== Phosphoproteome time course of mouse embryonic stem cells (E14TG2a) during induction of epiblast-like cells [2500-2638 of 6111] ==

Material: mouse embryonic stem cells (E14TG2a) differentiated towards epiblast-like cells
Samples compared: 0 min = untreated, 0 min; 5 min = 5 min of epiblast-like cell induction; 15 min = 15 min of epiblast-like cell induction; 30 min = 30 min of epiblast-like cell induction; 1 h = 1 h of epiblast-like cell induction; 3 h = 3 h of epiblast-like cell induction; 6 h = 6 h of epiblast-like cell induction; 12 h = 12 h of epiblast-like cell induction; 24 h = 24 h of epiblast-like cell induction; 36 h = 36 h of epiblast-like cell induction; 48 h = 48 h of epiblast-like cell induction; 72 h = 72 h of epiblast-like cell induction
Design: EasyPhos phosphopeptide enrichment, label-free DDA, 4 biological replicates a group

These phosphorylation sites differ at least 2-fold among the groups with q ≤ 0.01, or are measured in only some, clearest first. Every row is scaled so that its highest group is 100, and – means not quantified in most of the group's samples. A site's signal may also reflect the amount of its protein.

symbol	residue	protein id	name	0 min	5 min	15 min	30 min	1 h	3 h	6 h	12 h	24 h	36 h	48 h	72 h
Gtf3c2	S163	Q8BL74	General transcription factor 3C polypeptide 2	100	66	67	22	30	28	47	43	40	45	31	47
Zfp36l2	S127	P23949	mRNA decay activator protein ZFP36L2	–	35	23	25	30	32	15	17	27	100	61	23
Znf687	S66	Q9D2D7	Zinc finger protein 687	–	12	21	–	28	22	28	15	–	–	16	100
Tsr1	S798	Q5SWD9	Pre-rRNA-processing protein TSR1 homolog	–	–	–	18	–	35	–	31	22	25	57	100
Trip12	S1069	G5E870	E3 ubiquitin-protein ligase TRIP12	37	21	19	18	27	28	48	92	71	100	58	15
Dmtn	S372	Q9WV69	Dematin	60	19	21	33	42	58	100	77	57	33	18	–
Atg2b	S496	Q80XK6	Autophagy-related protein 2 homolog B	55	–	100	–	63	60	35	20	17	66	48	53
Rhpn2	T31	Q8BWR8	Rhophilin-2	–	17	–	–	–	–	–	–	–	–	38	100
Mdc1	S721	Q5PSV9	Mediator of DNA damage checkpoint protein 1	27	12	26	–	21	18	19	–	23	32	100	59
Utp18	S118	Q5SSI6	U3 small nucleolar RNA-associated protein 18 homolog	27	32	26	15	26	50	47	52	48	51	73	100
Edc4	S712	Q3UJB9	Enhancer of mRNA-decapping protein 4	100	94	77	47	24	36	28	43	38	20	12	22
Arhgef10	S107 and/or S108	Q8C033	Rho guanine nucleotide exchange factor 10	31	24	37	43	59	53	47	24	39	24	27	100
Chd8	S2222	Q09XV5	Chromodomain-helicase-DNA-binding protein 8	18	30	18	19	23	28	24	36	43	25	49	100
Clint1	S307	Q99KN9	Clathrin interactor 1	32	24	32	13	31	41	52	70	74	100	59	62
Usp24	S1152 and/or S1157	B1AY13	Ubiquitin carboxyl-terminal hydrolase 24	57	29	–	15	26	28	18	96	84	69	100	49
Ehbp1	S446	Q69ZW3	EH domain-binding protein 1	34	54	53	67	93	88	100	85	94	52	25	51
Ccar2	S677 and/or S680	Q8VDP4	Cell cycle and apoptosis regulator protein 2	100	33	18	15	15	11	11	19	24	30	47	17
Ctnnd2	S531	O35927	Catenin delta-2	53	38	29	35	35	44	58	100	62	39	33	43
Kmt2d	S2597	Q6PDK2	Histone-lysine N-methyltransferase 2D	57	85	100	93	98	60	35	–	28	32	–	–
Rai14	S300	Q9EP71	Ankycorbin	20	100	66	54	36	48	36	33	36	51	27	39
Mideas	S653	E9Q2I4	Mitotic deacetylase associated SANT domain protein	41	100	84	92	60	29	18	13	22	23	21	22
Afdn	S1795	Q9QZQ1	Afadin	8	100	88	82	62	25	12	15	11	22	15	12
Rfx2	S26	P48379	DNA-binding protein RFX2	70	96	100	62	47	72	59	70	55	32	16	–
Zmynd8	S479	A2A484	Zinc finger, MYND-type containing 8	–	–	–	–	–	–	–	–	–	21	58	100
Top2a	S1211	Q01320	DNA topoisomerase 2-alpha	50	38	32	24	15	30	40	46	61	86	100	67
Brca1	S504	P48754	Breast cancer type 1 susceptibility protein homolog	28	100	71	80	54	37	33	36	37	65	37	24
Map3k4	S424 and/or S428	O08648	Mitogen-activated protein kinase kinase kinase 4	33	26	65	100	71	–	14	–	–	22	–	–
Fbxo38	T592	Q8BMI0	F-box only protein 38	15	73	82	67	82	100	–	–	89	–	70	76
Setx	S872	A2AKX3	Probable helicase senataxin	–	–	21	23	32	52	75	100	72	93	–	–
Smarcad1	S174	Q04692	SWI/SNF-related matrix-associated actin-dependent regulator of chromatin subfamily A containing DEAD/H box 1	100	95	89	77	73	89	87	80	40	35	39	33
Esrrb	S10	Q61539	Steroid hormone receptor ERR2	100	88	62	33	28	36	32	22	10	–	–	–
Lsr	S314	Q99KG5	Lipolysis-stimulated lipoprotein receptor	23	17	–	–	–	–	–	–	–	12	27	100
Zc3h11a	S740	Q6NZF1	Zinc finger CCCH domain-containing protein 11A	53	79	80	100	80	59	13	8	28	52	48	55
Depdc5	S503	P61460	GATOR1 complex protein DEPDC5	33	–	13	–	–	70	82	74	91	100	67	16
Ttn	S34476	A2ASS6	Titin	22	20	22	17	33	28	–	34	37	92	100	42
Ripk2	S356	P58801	Receptor-interacting serine/threonine-protein kinase 2	99	100	95	73	83	96	100	99	74	46	40	24
L1td1	S583	Q587J6	LINE-1 type transposase domain-containing protein 1	34	32	48	36	45	36	36	59	75	56	62	100
Pfkfb3	S447	A0A0A6YY64	6-phosphofructo-2-kinase/fructose-2,6-biphosphatase 3	18	66	100	95	55	–	16	–	14	47	30	20
Riok2	S487	Q9CQS5	Serine/threonine-protein kinase RIO2	7	15	43	21	39	56	64	100	81	96	81	75
Ckap2	S578 and/or T579	Q3V1H1	Cytoskeleton-associated protein 2	30	37	54	21	51	73	93	75	100	99	60	52
Mcrs1	T103 and/or S108	Q99L90	Microspherule protein 1	38	100	90	59	55	34	36	31	48	53	46	39
Nfatc2	S270	Q60591	Nuclear factor of activated T-cells, cytoplasmic 2	–	–	–	–	–	24	15	31	100	80	38	18
Wdr62	S972	Q3U3T8	WD repeat-containing protein 62	80	100	83	52	–	–	38	22	28	32	29	21
Pgm3	S64	Q9CYR6	Phosphoacetylglucosamine mutase	100	65	55	33	33	35	30	10	25	27	38	44
Fam117a	S412	Q7TNF9	Protein FAM117A	100	71	75	17	21	54	55	53	–	29	–	41
Scaf1	S240	Q5U4C3	Splicing factor, arginine/serine-rich 19	100	95	97	99	96	72	69	40	55	23	37	41
Marcksl1	S36	P28667	MARCKS-related protein	31	26	26	45	50	47	64	94	100	71	46	43
Rnf2	S41	Q9CQJ4	E3 ubiquitin-protein ligase RING2	16	71	100	80	74	46	56	36	36	28	–	21
Eif4g3	S472	Q80XI3	Eukaryotic translation initiation factor 4 gamma, 3	44	65	48	37	35	44	31	40	15	–	–	100
Mark3	S469	Q03141	MAP/microtubule affinity-regulating kinase 3	64	51	43	28	30	51	60	69	76	100	65	64
Dnmt3b	S179	O88509	DNA (cytosine-5)-methyltransferase 3B	–	–	–	–	–	–	–	–	12	45	100	74
Arhgap17	S570	Q3UIA2	Rho GTPase-activating protein 17	79	73	93	85	100	85	85	61	65	63	40	38
Brwd1	S1782	Q921C3	Bromodomain and WD repeat-containing protein 1	100	64	66	36	59	55	46	44	25	15	38	23
Rai14	T297	Q9EP71	Ankycorbin	20	100	66	61	47	54	46	38	34	55	26	40
Fth1	S5	P09528	Ferritin heavy chain	37	33	42	40	30	39	34	42	64	99	89	100
Ncor2	S2016	Q9WU42	Nuclear receptor corepressor 2	54	78	65	100	69	47	39	32	29	28	17	42
Ddx20	S496	Q9JJY4	Probable ATP-dependent RNA helicase DDX20	61	33	45	25	18	27	31	55	72	85	100	64
Dmd	S3530	P11531	Dystrophin	24	86	100	87	69	35	50	28	34	42	15	18
Tmc8	S666	Q7TN58	Transmembrane channel-like protein 8	37	78	64	70	73	92	100	89	53	12	–	–
Atf2	S94 and/or T98	P16951	Cyclic AMP-dependent transcription factor ATF-2	–	100	68	–	–	–	–	–	–	–	–	13
Brwd1	S1714 and/or S1716	Q921C3	Bromodomain and WD repeat-containing protein 1	78	50	70	65	86	100	84	97	75	62	44	32
Eif4enif1	S344	Q9EST3	Eukaryotic translation initiation factor 4E transporter	15	84	100	94	62	47	56	62	65	68	74	46
Eme1	S7	Q8BJW7	Structure-specific endonuclease subunit EME1	21	99	100	53	63	54	27	24	35	54	36	84
Rrp12	S1214	Q6P5B0	RRP12-like protein	60	44	31	30	13	–	51	31	43	–	42	100
Sipa1l1	S1369	Q8C0T5	Signal-induced proliferation-associated 1-like protein 1	56	23	13	32	30	–	74	100	78	–	87	–
Rfx1	S175	P48377	MHC class II regulatory factor RFX1	28	100	96	46	51	20	17	–	27	25	–	10
Pagr1a	S233	Q99L02	PAXIP1-associated glutamate-rich protein 1A	49	47	100	75	55	37	41	27	34	23	28	39
Shroom2	S177	A2ALU4	Protein Shroom2	52	56	28	40	24	50	65	63	83	91	89	100
Map7d1	S519	A2AJI0	MAP7 domain-containing protein 1	53	33	19	23	9	42	–	57	47	48	69	100
Map1b	S1321	P14873	Microtubule-associated protein 1B	20	12	–	17	45	30	31	29	33	57	100	64
Myh10	S1952	Q61879	Myosin-10	–	–	–	66	27	22	16	18	–	53	69	100
Ercc6l	S994	Q8BHK9	DNA excision repair protein ERCC-6-like	20	56	61	100	75	40	44	57	54	58	59	70
Bptf	S1302	A2A654	Bromodomain PHD finger transcription factor	26	65	64	100	47	29	26	25	27	42	47	30
Snx8	S450	Q8CFD4	Sorting nexin-8	–	77	97	99	100	76	40	30	–	81	85	66
Dnmt3b	S199	O88509	DNA (cytosine-5)-methyltransferase 3B	–	–	–	–	–	–	–	–	4	14	100	22
Mtcl1	S1794	Q3UHU5	Microtubule cross-linking factor 1	–	31	31	–	57	74	66	100	–	91	82	74
Rhpn2	S654	Q8BWR8	Rhophilin-2	41	36	25	29	26	32	29	39	83	100	82	65
Gga3	S532	Q8BMI3	ADP-ribosylation factor-binding protein GGA3	17	100	86	43	49	22	–	20	–	–	21	–
Fam111a	S59	Q9D2L9	Serine protease FAM111A	–	30	32	24	–	36	41	53	69	96	100	35
Trak1	S202	Q6PD31	Trafficking kinesin-binding protein 1	57	100	70	87	39	39	31	23	–	–	–	–
Gemin8	S181	Q8BHE1	Gem-associated protein 8	100	67	67	76	27	–	–	–	–	21	34	35
Yap1	T95	P46938	Transcriptional coactivator YAP1	26	–	–	–	–	8	14	100	19	39	11	8
Ints1	S104	Q6P4S8	Integrator complex subunit 1	100	70	56	42	28	53	50	38	32	–	33	48
Ric1	T995	Q69ZJ7	Guanine nucleotide exchange factor subunit RIC1	40	100	92	36	91	53	23	15	16	31	28	24
Nhsl3	S213	A2A7S8	NHS-like protein 3	65	83	73	80	100	63	66	45	26	21	27	17
Tp53bp1	T543	P70399	TP53-binding protein 1	–	–	–	–	–	19	22	20	27	–	100	81
Klf3	S91	Q60980	Krueppel-like factor 3	100	79	92	71	60	99	93	76	44	28	25	54
Ddx10	S522	Q80Y44	Probable ATP-dependent RNA helicase DDX10	66	98	100	86	77	43	23	–	23	–	39	48
Ptpn13	S1018	Q64512	Tyrosine-protein phosphatase non-receptor type 13	–	–	–	–	–	–	–	–	16	32	100	75
Eme1	S85 and/or S86	Q8BJW7	Structure-specific endonuclease subunit EME1	100	11	–	–	8	–	8	11	13	16	17	59
Tbc1d4	S814 and/or S817	Q8BYJ6	TBC1 domain family member 4	–	54	100	91	70	52	16	–	19	–	–	36
Tjp1	S175	P39447	Tight junction protein ZO-1	7	9	11	18	34	57	56	63	56	13	54	100
Vipas39	S122	Q8BGQ1	Spermatogenesis-defective protein 39 homolog	100	36	30	9	–	–	–	–	–	–	32	–
Map1b	S1778	P14873	Microtubule-associated protein 1B	24	46	52	82	77	70	55	50	55	80	100	95
Cep350	T1255	E9Q309	Centrosome-associated protein 350	23	46	50	60	72	73	76	57	51	58	64	100
Styxl2	T1025	Q148W8	Serine/threonine/tyrosine-interacting-like protein 2	–	–	11	–	–	30	37	100	46	35	–	–
Pkn2	S621	Q8BWW9	Serine/threonine-protein kinase N2	–	60	44	95	98	100	39	27	36	14	31	42
Mical3	S1154	Q8CJ19	[F-actin]-monooxygenase MICAL3	49	74	83	100	86	58	42	30	33	21	–	32
Slc33a1	S42	Q99J27	Acetyl-coenzyme A transporter 1	100	71	69	27	24	–	–	–	–	15	–	–
Reps1	S272	O54916	RalBP1-associated Eps domain-containing protein 1	61	100	87	58	30	42	34	26	25	22	28	54
Utp18	S114	Q5SSI6	U3 small nucleolar RNA-associated protein 18 homolog	51	25	30	21	10	29	29	31	35	36	79	100
Fancm	S1722	Q8BGE5	Fanconi anemia group M protein homolog	100	92	86	89	–	91	96	88	–	–	29	29
Bbx	S159	Q8VBW5	HMG box transcription factor BBX	31	100	95	85	84	39	49	71	80	69	64	82
Nup153	S615	E9Q3G8	Nuclear pore complex protein Nup153	18	53	47	42	42	43	56	41	74	100	61	47
Arhgef12	S637	Q8R4H2	Rho guanine nucleotide exchange factor 12	37	65	52	79	100	26	34	22	25	14	33	13
Tarbp2	S151	P97473	RISC-loading complex subunit TARBP2	31	24	37	31	23	44	43	41	75	100	90	86
Rsl1d1	T360	Q8BVY0	Ribosomal L1 domain-containing protein 1	51	36	40	28	36	51	74	41	57	100	83	72
Trip12	T1410	G5E870	E3 ubiquitin-protein ligase TRIP12	86	61	69	100	96	88	82	76	57	48	43	32
Mdc1	S1169	Q5PSV9	Mediator of DNA damage checkpoint protein 1	32	75	100	81	61	12	21	13	14	30	13	21
Pcyt1a	S347	P49586	Choline-phosphate cytidylyltransferase A	26	53	57	60	64	64	66	84	91	100	96	56
Dlgap5	S66	Q8K4R9	Disks large-associated protein 5	42	64	85	31	43	63	99	69	100	91	52	62
Stat3	T714	P42227	Signal transducer and activator of transcription 3	–	83	100	–	–	–	13	7	–	–	–	–
Nop56	S522	Q9D6Z1	Nucleolar protein 56	55	52	76	22	45	55	96	60	77	100	87	98
Raf1	S296	Q99N57	RAF proto-oncogene serine/threonine-protein kinase	–	16	16	29	29	39	52	23	59	100	78	26
Lpin1	S328	Q91ZP3	Phosphatidate phosphatase LPIN1	100	60	72	63	76	51	48	68	66	45	31	26
Trip12	S239	G5E870	E3 ubiquitin-protein ligase TRIP12	68	77	68	69	75	100	86	87	77	65	69	23
Dnmt3b	S221	O88509	DNA (cytosine-5)-methyltransferase 3B	–	–	–	46	–	–	–	–	–	23	57	100
Ndrg1	T346	Q62433	Protein NDRG1	37	47	19	24	62	100	74	83	93	62	17	10
Dmd	S3483	P11531	Dystrophin	27	82	78	100	74	38	34	–	33	19	–	–
Kif1a	S419	P33173	Kinesin-like protein KIF1A	–	–	–	–	–	–	–	–	–	–	13	100
Rnf168	S479	Q80XJ2	E3 ubiquitin-protein ligase RNF168	–	21	13	19	20	28	34	48	76	100	72	38
Ppp1r10	S313	Q80W00	Serine/threonine-protein phosphatase 1 regulatory subunit 10	59	100	93	90	87	78	52	39	39	48	47	32
Riok2	S412	Q9CQS5	Serine/threonine-protein kinase RIO2	–	100	82	–	–	–	22	–	–	42	–	27
Clasp2	S465	Q8BRT1	CLIP-associating protein 2	13	52	51	46	47	82	100	80	48	27	73	67
Ppp2r5a	S42	Q6PD03	Serine/threonine-protein phosphatase 2A 56 kDa regulatory subunit alpha isoform	24	44	39	35	50	57	72	76	78	100	80	48
Rpl13	S139	P47963	Large ribosomal subunit protein eL13	8	–	61	–	56	56	18	–	27	56	–	100
Bclaf3	S17	A2AG58	BCLAF1 and THRAP3 family member 3	43	46	53	53	63	68	85	100	63	57	36	30
Zdhhc5	S428	Q8VDZ4	Palmitoyltransferase ZDHHC5	39	23	24	14	29	33	67	90	58	100	52	41
Ahdc1	S1317	Q6PAL7	Transcription factor Gibbin	14	100	57	30	26	17	17	31	29	30	24	54
Wdr3	S333	Q8BHB4	WD repeat-containing protein 3	–	84	91	100	61	–	–	–	–	18	–	–
Dnmt3l	S63	Q9CWR8	DNA (cytosine-5)-methyltransferase 3-like	–	–	–	–	–	–	–	100	24	19	13	17
Supt16	S986	G3X956	FACT complex subunit SPT16	30	30	29	36	45	36	36	42	36	38	84	100
Rps6ka4	S343 and/or S347	Q9Z2B9	Ribosomal protein S6 kinase alpha-4	32	100	88	99	58	–	–	–	–	–	–	–
Mga	S604	A2AWL7	MAX gene-associated protein	45	41	47	19	31	49	59	66	100	95	69	58
Esf1	S688	Q3V1V3	ESF1 homolog	39	41	42	42	37	39	33	40	34	43	100	86
Map4k3	S467	Q99JP0	Mitogen-activated protein kinase kinase kinase kinase 3	–	–	20	–	–	70	97	80	100	64	–	–
Serbp1	S203	Q9CY58	SERPINE1 mRNA-binding protein 1	100	73	76	21	22	19	27	33	37	46	52	33
Arid1a	S765	A2BH40	AT-rich interactive domain-containing protein 1A	35	34	39	41	27	36	51	56	77	100	86	77
Usp9x	S590	P70398	Ubiquitin carboxyl-terminal hydrolase 9X	28	100	77	37	21	22	26	16	16	16	14	11